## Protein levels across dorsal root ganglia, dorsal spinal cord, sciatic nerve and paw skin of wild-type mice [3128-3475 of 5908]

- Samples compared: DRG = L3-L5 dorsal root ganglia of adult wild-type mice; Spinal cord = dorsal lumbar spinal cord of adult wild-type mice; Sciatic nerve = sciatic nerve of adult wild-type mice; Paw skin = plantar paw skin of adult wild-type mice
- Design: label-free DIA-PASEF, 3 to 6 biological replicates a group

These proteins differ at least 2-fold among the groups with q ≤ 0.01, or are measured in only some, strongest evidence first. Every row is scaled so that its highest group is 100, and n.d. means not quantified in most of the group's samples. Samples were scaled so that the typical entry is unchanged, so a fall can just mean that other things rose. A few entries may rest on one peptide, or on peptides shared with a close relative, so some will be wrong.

gene	DRG	Spinal cord	Sciatic nerve	Paw skin
Pcolce	35	n.d.	66	100
Atg4c	28	100	n.d.	n.d.
Lamp2	76	33	56	100
Tmem41b	25	63	35	100
Rufy1	40	41	100	100
Npc2	71	33	100	53
Psmd3	81	56	37	100
Phkg2	94	35	100	31
Tmem126b	83	100	19	40
Etfdh	80	100	79	33
Atp2b4	36	100	60	69
Gnl3	20	n.d.	20	100
Pcyt1a	45	32	46	100
Trnt1	42	100	51	41
Serpinf1	39	33	84	100
As3mt	76	100	78	32
Cntfr	81	34	100	n.d.
Ttc21b	25	94	36	100
Sdf2l1	100	18	n.d.	n.d.
Tsen15	23	14	23	100
Hspa14	74	30	56	100
M6pr	100	60	35	63
Nudt9	37	45	100	32
Tmem33	100	77	37	44
Chm	88	100	99	34
Cryab	27	19	100	18
Tmem11	29	100	30	47
Dynlrb1	100	77	82	25
Ctnna1/Ctnna2	73	37	80	100
Pwp2	17	n.d.	n.d.	100
Trappc4	47	79	100	37
Gyg1	58	62	100	23
Nsun6	53	34	100	85
Crip1	20	n.d.	42	100
Krt19	n.d.	n.d.	18	100
Limk1	37	100	45	n.d.
Otub1	38	100	75	38
Klc1	94	69	100	35
Nudt5	32	47	63	100
Ppp1r1c	100	n.d.	13	n.d.
Rbm3	45	23	25	100
Cd99l2	56	100	22	n.d.
Atp5mk	47	100	29	19
Tmem30a	63	100	46	26
Ptprf	61	36	100	96
Rab11fip2	24	100	25	n.d.
Ikbkg	50	31	100	62
Ppp1r7	46	94	100	43
Atxn10	67	100	69	37
Oxr1	73	100	91	37
Lclat1	100	41	38	33
Prpf19	93	38	55	100
Ca5b	49	36	95	100
Surf4	92	37	66	100
Tgfb1i1	32	34	100	63
Parvb	100	31	49	56
Armcx1	100	26	n.d.	n.d.
Ccny	41	72	100	32
Mpp7	37	25	48	100
Blvra	38	86	100	59
Lpgat1	68	100	28	n.d.
Dusp15	34	23	100	n.d.
Klkb1	25	n.d.	100	26
Tubgcp4	43	32	36	100
Folh1	100	68	36	n.d.
Hook3	62	33	49	100
Dimt1	51	24	36	100
Slitrk1	22	100	n.d.	n.d.
Cbr1	48	100	74	35
Tmem100	31	100	67	n.d.
Ptpre	54	57	100	29
Usp40	70	27	73	100
Iws1	80	31	66	100
Sqle	78	29	31	100
Iap	100	27	n.d.	43
Acsl1	28	100	33	52
Srsf9	47	100	31	43
Rapgefl1	n.d.	13	n.d.	100
Rhoc	46	26	100	21
Maea	44	39	28	100
Nfyb	26	17	39	100
Abcb6	90	47	37	100
Serpina1c/Serpina1d/Serpina1e	100	8	34	n.d.
Tbl3	45	16	28	100
Mdh2	46	100	46	32
Ctnnd2	35	100	n.d.	n.d.
Plekhb1	25	36	100	n.d.
Lsm14a	31	35	28	100
Pbrm1	85	31	71	100
Ilf2	100	83	42	55
Trim56	92	34	100	96
Clu	38	33	100	67
Eif4a1/Eif4a2	98	46	40	100
Stk4	100	33	60	82
Ap3d1	95	100	38	35
Fam162a	27	100	39	30
Ppih	59	26	43	100
Snx6	55	100	52	41
Tigar	55	77	100	28
Amph	43	100	37	n.d.
Rprd2	41	20	100	94
Dars2	62	100	38	77
Zdhhc3	100	48	23	50
Celf1	79	47	27	100
Tbcb	70	100	37	37
Pir	47	38	100	83
Lypla2	45	100	96	30
Ttc39b	45	64	34	100
Rnf213	68	36	100	98
Cpsf3	100	34	42	36
Gng2	100	9	33	n.d.
Cyp51a1	54	35	31	100
Exd2	59	100	31	n.d.
Spint1	20	n.d.	39	100
Mavs	34	80	87	100
Itgam	50	26	89	100
Son	48	40	35	100
Srpx	17	n.d.	30	100
Cops7a	66	100	84	35
Asah2	44	100	n.d.	26
Uba2	69	37	50	100
Arhgdia	39	41	100	47
Slc22a4	n.d.	100	n.d.	23
Hdac11	19	100	n.d.	n.d.
Poldip3	36	37	35	100
B3glct	100	22	67	37
Afdn	67	37	60	100
Dpys	22	100	n.d.	n.d.
Cpox	57	73	30	100
Dr1	61	33	59	100
Dlst	50	100	45	29
Nedd1	20	n.d.	47	100
Nrxn2	26	100	n.d.	n.d.
Ppp5c	49	100	49	38
Mettl3	45	21	38	100
Mrpl43	19	100	n.d.	n.d.
Rps6kb2	23	n.d.	47	100
Hsd17b7	72	33	100	85
Cyb5r3	69	38	100	59
Fip1l1	32	48	72	100
Etnppl	21	100	39	n.d.
Tcp11l2	100	43	27	n.d.
Nrn1	23	100	29	n.d.
Rbm7	23	n.d.	45	100
Rtn4	50	38	100	83
Lrrc40	37	75	52	100
H1-1/H1-2/H1-3/…	55	20	32	100
Avl9	33	100	35	n.d.
Pikfyve	100	99	39	64
Casq1	n.d.	2	34	100
Kifbp	46	55	100	37
Kif5b	100	39	55	78
Jam2	48	100	32	n.d.
Gpr89	100	29	60	41
Enpp4	100	100	93	30
Srm	31	53	59	100
Lgmn	100	24	33	70
Alox12	18	36	19	100
Triobp	37	32	80	100
Tesc	100	55	59	23
Tmx4	100	57	31	31
Nxn	33	45	74	100
Rac3	59	100	79	22
Ilkap	54	44	36	100
Asic1	25	100	n.d.	n.d.
Eif3j1	100	33	47	n.d.
Plcd3	27	n.d.	100	n.d.
Nfs1	85	100	40	49
Nup93	100	44	64	94
Agpat2	23	n.d.	100	44
Grk6	41	67	100	34
Pgk1	34	100	94	63
Eif3e	100	44	42	86
Rps6ka2	39	100	36	n.d.
Safb2	93	92	32	100
Ubqln1/Ubqln2	95	100	27	39
Itgb8	57	100	36	n.d.
Traf6	28	24	33	100
Cyp46a1	32	100	n.d.	n.d.
Micu1	68	79	100	35
Timp3	90	29	100	n.d.
Atp5mf	48	100	39	18
Fmn2	33	48	100	n.d.
Lrpap1	100	42	41	38
Actr1b	75	100	56	36
Cask	58	100	53	41
Nudt16	65	81	100	35
Elapor2	100	33	n.d.	n.d.
Crybg3	27	100	43	61
Mtpn	25	35	100	35
Csnk1e	30	100	38	29
Epb41l5	49	23	100	39
Prpf38a	49	23	30	100
Gadd45gip1	100	97	33	50
Myh14	37	100	58	67
Dcp1a	39	24	47	100
Rbm12	74	35	40	100
Hdgfl2	100	51	36	54
Top1	54	38	53	100
Zmat2	20	21	n.d.	100
Miga2	67	100	34	38
Cpq	81	33	100	78
Ak2	30	47	44	100
Prpf8	68	42	41	100
Vangl1	75	25	100	80
Necap2	37	52	100	85
Txnrd3	33	32	47	100
Asl	39	57	100	55
Dlg1	41	100	69	42
Pgm5	30	89	100	39
Eps8	36	100	57	41
Jakmip3	41	39	100	n.d.
Prdx4	37	35	65	100
Stk11ip	100	n.d.	n.d.	22
Nop58	45	38	34	100
Slc4a10	21	100	n.d.	n.d.
Mre11	100	34	55	83
Creb1	82	37	100	89
Akr1a1	39	52	100	65
Sae1	73	46	36	100
Ap3s2	67	100	34	37
Dnajc10	100	49	43	34
Rbm27	32	23	n.d.	100
Znf148	44	17	n.d.	100
Gpld1	35	100	34	26
Vps9d1	28	100	24	n.d.
Tuba4a	35	100	73	45
Dlgap1	26	100	n.d.	n.d.
Mrps7	100	74	31	38
Prdx5	37	100	62	48
Abca1	66	100	24	n.d.
Mrpl37	100	77	34	74
Tmem151a	100	31	n.d.	n.d.
Ptgfrn	52	32	47	100
Ube4a	100	48	69	37
Rab33a/Rab33b	32	100	n.d.	n.d.
Cnot3	45	34	43	100
Ergic3	100	43	32	59
Ppp1r21	40	100	42	52
Atp5f1d	54	100	44	25
Tnni2	n.d.	4	94	100
Snw1	59	77	37	100
Atox1	51	28	100	28
Gbe1	37	34	73	100
Bpnt2	100	42	39	87
Ccdc91	100	61	55	28
Cog8	100	40	n.d.	31
Pgm1	38	77	100	24
P2rx3	100	n.d.	25	n.d.
Pam16	58	100	19	n.d.
Tex10	81	31	n.d.	100
Ralbp1	36	51	39	100
Rnf13	100	27	30	29
Rcan1	33	63	100	38
Ap1g1	100	72	38	74
Smpd3	27	48	63	100
Mak16	18	n.d.	n.d.	100
Dctn3	44	100	82	25
Cpne1	42	53	100	41
Syne3	31	n.d.	64	100
Tapt1	82	100	40	36
Tm7sf3	43	24	100	n.d.
Gns	34	100	33	47
Bop1	34	29	26	100
Cnot1	100	62	41	80
Isyna1	55	100	92	38
Thumpd3	47	31	32	100
Ahcy	64	42	100	47
Osbpl8	100	84	38	36
Relch	46	72	100	35
Snrnp70	83	41	47	100
Marcksl1	100	70	52	17
Gclm	85	100	93	35
Nt5dc1	18	n.d.	n.d.	100
Ap2m1	43	100	49	44
Prpf31	100	79	39	94
Pigk	100	52	39	60
Fap	23	40	100	n.d.
Spr	35	75	100	38
Map2k7	61	100	77	35
Vwf	96	38	100	37
Efr3a	76	100	51	37
Snupn	38	34	100	25
Tbc1d13	73	75	100	34
Ctnna3	31	40	100	n.d.
Hagh	43	100	62	39
Pon2	44	44	38	100
Rap1b	61	35	100	44
Pigs	100	42	48	34
Zc3h11a	24	34	25	100
Pdgfrb	33	32	100	43
Carnmt1	13	n.d.	36	100
Aifm1	67	100	53	36
Sema6d	33	100	86	n.d.
Rdx	45	49	100	48
Anks1b	23	100	n.d.	n.d.
Pip4p1	100	63	52	33
Ppp4r2	52	30	49	100
Dcakd	100	98	40	59
Clpp	40	100	64	47
Msrb3	25	n.d.	100	41
Clcn6	100	57	36	n.d.
Coro6	34	100	26	n.d.
Vav3	54	54	100	26
Ssu72	100	37	33	71
Plin3	40	83	100	86
Scn4b	32	100	27	n.d.
Msmo1	100	48	32	45
Nln	40	65	100	62
Scfd2	100	87	52	40
Lactb	35	97	65	100
Ints4	48	26	n.d.	100
Ndst1	84	n.d.	23	100
Ncbp1	61	46	37	100
Letm1	58	100	40	60
Trpv2	72	100	60	31
Mogs	100	42	68	65
Tcerg1	78	49	37	100
C1sa	23	n.d.	100	n.d.
Eea1	73	37	80	100
Adamtsl4	19	n.d.	100	96
Gas6	33	55	78	100
Nf1	50	100	40	n.d.
Gnb4	36	100	38	n.d.
Zfyve19	35	46	100	30
Rab8b	46	42	100	44
Asns	54	67	34	100
Arhgap18	28	n.d.	100	93
Dpep1	19	n.d.	100	43
U2surp	83	57	37	100
Rap1gap	40	100	41	n.d.
Acp6	37	100	59	99
Abcf2	80	74	41	100
Tmed2	100	44	32	83
Cwc22	37	35	28	100
Tradd	27	36	46	100
Stk26	n.d.	16	n.d.	100
Pi4k2a	100	52	37	73
Ptprt	23	100	n.d.	n.d.
Syf2	44	45	16	100
Rab3il1	52	32	100	88
Ppp1r8	100	49	33	97
Angptl2	27	n.d.	41	100
Limk2	49	27	100	85
Pex16	89	31	n.d.	100
Pcid2	51	37	29	100
Man1b1	100	37	82	48
Endog	30	100	34	29